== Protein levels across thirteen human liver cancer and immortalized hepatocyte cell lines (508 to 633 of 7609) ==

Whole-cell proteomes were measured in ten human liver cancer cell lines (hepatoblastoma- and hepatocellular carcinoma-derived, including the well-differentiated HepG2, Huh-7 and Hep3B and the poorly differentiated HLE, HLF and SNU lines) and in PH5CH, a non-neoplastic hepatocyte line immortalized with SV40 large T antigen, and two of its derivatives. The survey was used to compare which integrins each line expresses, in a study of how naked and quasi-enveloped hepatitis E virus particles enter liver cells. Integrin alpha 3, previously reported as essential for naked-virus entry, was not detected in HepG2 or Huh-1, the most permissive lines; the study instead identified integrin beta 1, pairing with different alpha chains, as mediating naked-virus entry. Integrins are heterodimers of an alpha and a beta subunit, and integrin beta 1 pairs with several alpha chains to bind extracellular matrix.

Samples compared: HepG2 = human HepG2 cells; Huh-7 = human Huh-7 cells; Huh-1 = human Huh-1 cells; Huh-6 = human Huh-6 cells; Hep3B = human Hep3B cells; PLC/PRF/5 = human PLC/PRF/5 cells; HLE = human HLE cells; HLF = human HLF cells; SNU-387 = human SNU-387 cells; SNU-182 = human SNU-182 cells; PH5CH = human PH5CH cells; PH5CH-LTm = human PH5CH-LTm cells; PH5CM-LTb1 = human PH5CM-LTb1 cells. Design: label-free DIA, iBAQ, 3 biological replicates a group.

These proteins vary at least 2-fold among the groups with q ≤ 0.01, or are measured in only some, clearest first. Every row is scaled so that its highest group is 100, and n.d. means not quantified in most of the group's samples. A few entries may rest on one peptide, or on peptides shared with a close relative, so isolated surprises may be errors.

gene name	accession	name	HepG2	Huh-7	Huh-1	Huh-6	Hep3B	PLC/PRF/5	HLE	HLF	SNU-387	SNU-182	PH5CH	PH5CH-LTm	PH5CM-LTb1
JUN	P05412	Transcription factor Jun	8	22	12	8	21	3	59	28	89	28	81	100	82
PSMB9	P28065	Proteasome subunit beta type-9	2	<1	4	n.d.	n.d.	3	14	18	100	<1	10	20	18
DECR1	Q16698	2,4-dienoyl-CoA reductase [(3E)-enoyl-CoA-producing], mitochondrial	40	48	60	16	100	56	11	11	27	94	22	28	22
PLLP	Q9Y342	Plasmolipin	100	16	16	34	n.d.	61	n.d.	n.d.	n.d.	1	n.d.	n.d.	n.d.
HK1	P19367	Hexokinase-1	14	10	53	18	17	22	31	30	78	100	70	80	74
RNASEH1	O60930	Ribonuclease H1	76	28	100	37	24	67	27	43	1	54	23	<1	1
DNMT1	P26358	DNA (cytosine-5)-methyltransferase 1	16	24	22	20	37	16	29	36	17	8	66	96	100
NLRP2	Q9NX02	NACHT, LRR and PYD domains-containing protein 2	n.d.	6	46	99	2	100	1	10	<1	<1	20	9	9
SPRYD4	Q8WW59	SPRY domain-containing protein 4	29	10	100	10	11	28	18	21	7	10	6	5	5
MTHFD2	P13995	Bifunctional methylenetetrahydrofolate dehydrogenase/cyclohydrolase, mitochondrial	100	37	17	68	21	68	33	28	2	52	24	20	19
LAMC1	P11047	Laminin subunit gamma-1	35	32	8	100	45	32	38	39	12	32	36	40	48
SUFU	Q9UMX1	Suppressor of fused homolog	n.d.	21	2	n.d.	9	n.d.	94	62	100	97	73	84	97
CEACAM1	P13688	Cell adhesion molecule CEACAM1	100	28	13	5	27	11	n.d.	<1	n.d.	n.d.	n.d.	n.d.	n.d.
HPCAL1	P37235	Hippocalcin-like protein 1	9	11	12	2	11	3	16	9	100	11	14	18	10
PTPRK	Q15262	Receptor-type tyrosine-protein phosphatase kappa	32	39	17	2	24	21	12	23	100	15	8	2	1
MAP7	Q14244	Ensconsin	<1	8	2	89	100	1	n.d.	n.d.	<1	21	3	n.d.	n.d.
PARD6B	Q9BYG5	Partitioning defective 6 homolog beta	42	72	68	96	37	100	77	67	5	70	49	39	61
SMOX	Q9NWM0	Spermine oxidase	9	23	<1	17	5	6	100	27	<1	7	1	4	3
KIF23	Q02241	Kinesin-like protein KIF23	6	69	48	92	41	57	85	84	33	30	94	86	100
GCHFR	P30047	GTP cyclohydrolase 1 feedback regulatory protein	35	43	100	27	52	56	n.d.	n.d.	n.d.	n.d.	12	3	9
PRAF2	O60831	PRA1 family protein 2	n.d.	11	19	n.d.	4	36	57	34	100	56	47	41	27
HOOK1	Q9UJC3	Protein Hook homolog 1	90	81	79	71	100	87	96	72	n.d.	82	1	n.d.	n.d.
TYMP	P19971	Thymidine phosphorylase	8	n.d.	6	n.d.	<1	24	1	n.d.	100	n.d.	3	2	<1
FGD4	Q96M96	FYVE, RhoGEF and PH domain-containing protein 4	24	79	28	28	73	100	8	3	n.d.	13	74	79	79
MAPK1	P28482	Mitogen-activated protein kinase 1	22	41	14	15	17	18	14	18	19	100	8	8	7
RBMS2	Q15434	RNA-binding motif, single-stranded-interacting protein 2	4	32	6	10	11	26	36	35	10	21	48	68	100
CORO1B	Q9BR76	Coronin-1B	7	41	10	14	44	29	12	17	100	12	11	11	11
PTPRJ	Q12913	Receptor-type tyrosine-protein phosphatase eta	n.d.	3	26	2	5	23	100	67	56	8	23	30	30
DCAF15	Q66K64	DDB1- and CUL4-associated factor 15	71	100	50	64	59	8	56	47	3	83	70	74	91
ENDOD1	O94919	Endonuclease domain-containing 1 protein	55	11	26	100	<1	53	83	73	100	60	19	10	11
STARD10	Q9Y365	START domain-containing protein 10	100	84	94	49	52	67	7	4	6	11	3	5	5
STAT6	P42226	Signal transducer and activator of transcription 6	49	13	36	50	10	55	82	70	100	3	61	34	25
NOTCH2	Q04721	Neurogenic locus notch homolog protein 2	8	11	5	12	3	8	82	100	90	53	43	44	42
IQGAP2	Q13576	Ras GTPase-activating-like protein IQGAP2	100	73	69	91	65	n.d.	<1	<1	<1	11	<1	<1	n.d.
CFAP298	P57076	Cilia- and flagella-associated protein 298	51	37	37	78	39	100	33	45	2	23	49	26	27
SNTA1	Q13424	Alpha-1-syntrophin	57	27	83	51	3	21	25	25	100	36	14	n.d.	n.d.
NCEH1	Q6PIU2	Neutral cholesterol ester hydrolase 1	14	14	9	15	13	100	31	21	42	6	32	42	36
GATM	P50440	Glycine amidinotransferase, mitochondrial	n.d.	39	100	<1	n.d.	29	<1	<1	n.d.	2	n.d.	n.d.	n.d.
PHGDH	O43175	D-3-phosphoglycerate dehydrogenase	53	44	6	61	26	14	34	24	100	29	14	48	38
MOSPD2	Q8NHP6	Motile sperm domain-containing protein 2	3	21	4	5	1	16	6	7	12	100	8	2	7
ERO1B	Q86YB8	ERO1-like protein beta	6	12	n.d.	7	n.d.	100	2	6	<1	39	9	10	16
TMEM181	Q9P2C4	Transmembrane protein 181	99	76	<1	16	81	72	11	21	83	100	5	19	1
KANK2	Q63ZY3	KN motif and ankyrin repeat domain-containing protein 2	8	10	13	6	29	11	25	31	100	15	38	49	50
SORL1	Q92673	Sortilin-related receptor	100	20	n.d.	44	6	n.d.	46	29	<1	32	n.d.	n.d.	n.d.
BDH2	Q9BUT1	Dehydrogenase/reductase SDR family member 6	32	29	25	15	71	11	3	4	4	100	34	52	25
CDC42EP1	Q00587	Cdc42 effector protein 1	13	51	13	5	100	20	21	17	75	40	38	33	28
NOL4L	Q96MY1	Nucleolar protein 4-like	100	63	93	71	89	2	n.d.	n.d.	45	92	62	32	32
C1orf198	Q9H425	Uncharacterized protein C1orf198	5	12	3	7	16	4	8	8	7	100	41	21	27
MKI67	P46013	Proliferation marker protein Ki-67	9	49	61	79	19	46	81	67	32	25	71	90	100
CRYL1	Q9Y2S2	Lambda-crystallin homolog	100	5	43	n.d.	15	2	2	15	17	14	n.d.	<1	n.d.
PALM2AKAP2	Q9Y2D5	PALM2-AKAP2 fusion protein	15	55	9	100	25	8	23	25	56	34	59	61	54
GLUL	P15104	Glutamine synthetase	24	39	27	10	28	12	11	4	9	100	7	2	5
HDAC7	Q8WUI4	Histone deacetylase 7	5	40	43	89	51	16	55	42	63	85	100	73	73
AIP	O00170	AH receptor-interacting protein	9	44	11	6	34	13	15	12	100	16	23	28	26
NME4	O00746	Nucleoside diphosphate kinase, mitochondrial	13	11	53	n.d.	17	20	87	100	2	n.d.	27	29	12
ARHGAP5	Q13017	Rho GTPase-activating protein 5	18	100	17	11	6	5	7	6	7	21	9	5	5
SNX18	Q96RF0	Sorting nexin-18	3	6	9	7	26	7	6	4	100	33	4	6	1
SLC30A5	Q8TAD4	Proton-coupled zinc antiporter SLC30A5	2	n.d.	100	<1	n.d.	4	2	2	5	3	1	n.d.	<1
TMEM43	Q9BTV4	Transmembrane protein 43	19	16	16	19	19	9	19	17	100	46	23	26	23
H1-5	P16401	Histone H1.5	15	61	53	12	40	48	57	64	92	10	84	100	68
STAP2	Q9UGK3	Signal-transducing adaptor protein 2	27	10	20	5	100	16	1	1	<1	9	4	1	<1
MSMO1	Q15800	Methylsterol monooxygenase 1	29	100	43	57	17	37	35	32	15	4	29	13	15
CLSPN	Q9HAW4	Claspin	22	27	28	33	31	14	99	100	33	3	91	85	94
SLC35D2	Q76EJ3	Nucleotide sugar transporter SLC35D2	76	100	52	77	100	88	n.d.	n.d.	6	49	<1	<1	n.d.
CDH6	P55285	Cadherin-6	n.d.	22	n.d.	4	80	n.d.	n.d.	n.d.	n.d.	100	35	10	1
PRKCA	P17252	Protein kinase C alpha type	25	7	9	6	11	16	38	29	100	24	25	28	28
METTL26	Q96S19	Methyltransferase-like 26	35	13	5	8	11	11	33	47	100	16	40	32	24
ITGA1	P56199	Integrin alpha-1	49	100	34	<1	95	61	17	21	74	38	12	3	17
EML4	Q9HC35	Echinoderm microtubule-associated protein-like 4	100	13	20	26	40	31	30	27	11	21	8	11	11
HMGCS2	P54868	Hydroxymethylglutaryl-CoA synthase, mitochondrial	24	98	100	20	25	19	12	17	7	16	18	3	4
PTPN14	Q15678	Tyrosine-protein phosphatase non-receptor type 14	2	5	5	26	9	4	41	100	47	24	65	57	56
NAMPT	P43490	Nicotinamide phosphoribosyltransferase	15	18	100	12	11	37	14	14	53	16	16	17	11
SH3BP1	Q9Y3L3	SH3 domain-binding protein 1	36	24	7	18	100	6	6	2	3	22	24	35	26
NUDT1	P36639	Oxidized purine nucleoside triphosphate hydrolase	6	28	49	38	43	30	100	76	47	44	79	81	57
C11orf68	Q9H3H3	UPF0696 protein C11orf68	25	5	16	9	26	11	100	71	48	20	27	40	25
PRNP	P04156	Major prion protein	100	n.d.	17	35	4	33	30	41	87	20	10	15	5
SCARB1	Q8WTV0	Scavenger receptor class B member 1	48	100	26	75	39	74	2	<1	11	8	22	25	26
ISOC2	Q96AB3	Isochorismatase domain-containing protein 2	100	22	30	13	36	42	14	14	28	55	18	6	<1
ITGA6	P23229	Integrin alpha-6	32	87	28	100	20	2	13	38	63	14	9	8	11
NPR2	P20594	Atrial natriuretic peptide receptor 2	n.d.	52	3	100	21	<1	2	n.d.	37	6	n.d.	n.d.	n.d.
GLS	O94925	Glutaminase kidney isoform, mitochondrial	26	12	10	16	13	10	21	18	36	100	13	14	14
KLHL22	Q53GT1	Kelch-like protein 22	6	9	3	8	7	1	9	16	11	100	6	3	3
COQ8A	Q8NI60	Atypical kinase COQ8A, mitochondrial	75	34	100	42	52	12	7	5	5	8	18	25	25
NOP9	Q86U38	Nucleolar protein 9	100	29	47	21	15	23	23	20	10	11	8	11	12
RUSF1	Q96GQ5	RUS family member 1	10	3	2	7	3	12	9	8	16	100	2	3	4
PML	P29590	Protein PML	9	10	17	12	11	9	20	22	100	29	26	38	25
NEK9	Q8TD19	Serine/threonine-protein kinase Nek9	73	40	31	60	73	30	51	54	73	9	74	87	100
INPPL1	O15357	Phosphatidylinositol 3,4,5-trisphosphate 5-phosphatase 2	16	17	21	22	5	31	35	30	97	100	29	25	25
RAB11FIP5	Q9BXF6	Rab11 family-interacting protein 5	16	29	30	22	4	31	32	32	100	71	19	16	12
XYLB	O75191	Xylulose kinase	100	66	81	11	19	13	21	5	4	1	3	<1	3
ASAH1	Q13510	Acid ceramidase	70	35	13	14	32	100	24	20	39	13	7	8	9
TIMP3	P35625	Metalloproteinase inhibitor 3	78	24	6	3	13	1	7	7	100	12	10	28	21
LLGL1	Q15334	Lethal(2) giant larvae protein homolog 1	16	11	11	22	9	6	34	47	12	100	18	12	14
OSBP	P22059	Oxysterol-binding protein 1	31	100	36	30	48	59	22	19	31	78	17	13	14
LRP1	Q07954	Prolow-density lipoprotein receptor-related protein 1	34	100	46	62	7	17	3	8	46	41	18	9	2
MARS2	Q96GW9	Methionine--tRNA ligase, mitochondrial	100	28	25	29	62	41	18	18	6	17	23	20	23
ITPKC	Q96DU7	Inositol-trisphosphate 3-kinase C	62	51	48	90	56	100	32	42	33	54	17	4	2
RAB32	Q13637	Ras-related protein Rab-32	43	50	53	4	54	100	20	42	85	71	33	25	19
LCP1	P13796	Plastin-2	3	9	21	6	4	100	4	11	15	16	5	3	4
INHBA	P08476	Inhibin beta A chain	n.d.	3	n.d.	<1	n.d.	n.d.	42	n.d.	n.d.	100	41	n.d.	n.d.
TBCEL	Q5QJ74	Tubulin-specific chaperone cofactor E-like protein	61	66	4	36	42	64	55	48	71	100	32	8	15
ARSB	P15848	Arylsulfatase B	100	34	6	9	20	29	12	9	10	43	6	5	3
ERMP1	Q7Z2K6	Endoplasmic reticulum metallopeptidase 1	93	56	32	100	66	67	7	9	29	55	10	13	9
SP100	P23497	Nuclear autoantigen Sp-100	15	13	18	9	17	8	44	39	100	16	50	65	57
HK2	P52789	Hexokinase-2	60	40	19	30	100	3	21	34	16	25	30	25	29
GLUD2	P49448	Glutamate dehydrogenase 2, mitochondrial	n.d.	18	14	n.d.	24	100	<1	n.d.	n.d.	n.d.	n.d.	n.d.	n.d.
CLU	P10909	Clusterin	9	100	10	9	47	29	34	24	8	4	4	6	17
DHCR24	Q15392	Delta(24)-sterol reductase	32	59	36	100	47	48	11	8	14	14	27	26	21
ARL3	P36405	ADP-ribosylation factor-like protein 3	12	19	12	28	10	57	100	90	71	32	38	43	32
MPC2	O95563	Mitochondrial pyruvate carrier 2	52	76	68	17	100	51	5	9	20	25	8	2	2
SKA3	Q8IX90	Spindle and kinetochore-associated protein 3	2	25	11	42	22	3	58	33	37	1	62	100	96
MICAL1	Q8TDZ2	[F-actin]-monooxygenase MICAL1	19	24	27	4	46	23	61	76	100	87	27	19	15
NNT	Q13423	NAD(P) transhydrogenase, mitochondrial	42	22	64	12	37	56	8	4	100	80	39	42	36
NMI	Q13287	N-myc-interactor	5	9	62	n.d.	10	56	85	100	96	n.d.	32	37	36
ERCC6L	Q2NKX8	DNA excision repair protein ERCC-6-like	10	21	55	30	17	77	97	89	50	51	93	100	96
KIF21A	Q7Z4S6	Kinesin-like protein KIF21A	27	100	59	25	70	56	38	22	9	9	11	6	8
CLIC4	Q9Y696	Chloride intracellular channel protein 4	24	33	9	41	16	16	27	33	100	75	26	15	14
SLC46A1	Q96NT5	Proton-coupled folate transporter	25	50	26	100	53	19	11	9	12	5	2	6	8
LHPP	Q9H008	Phospholysine phosphohistidine inorganic pyrophosphate phosphatase	32	88	12	4	42	100	n.d.	7	52	1	5	7	n.d.
LGALS3	P17931	Galectin-3	8	40	n.d.	100	4	34	6	1	93	14	13	8	7
PNMA3	Q9UL41	Paraneoplastic antigen Ma3	n.d.	69	100	n.d.	51	n.d.	<1	n.d.	n.d.	1	n.d.	n.d.	n.d.
PTPN13	Q12923	Tyrosine-protein phosphatase non-receptor type 13	1	3	2	3	n.d.	1	100	49	<1	19	10	6	8
TRIP6	Q15654	Thyroid receptor-interacting protein 6	4	73	90	34	77	<1	2	n.d.	82	37	100	68	41
SUOX	P51687	Sulfite oxidase, mitochondrial	100	50	61	54	52	80	56	52	6	27	52	54	42
POGLUT3	Q7Z4H8	Protein O-glucosyltransferase 3	61	48	8	77	46	83	100	90	51	86	32	25	18
CAMSAP3	Q9P1Y5	Calmodulin-regulated spectrin-associated protein 3	38	38	45	52	100	8	2	4	n.d.	25	2	2	2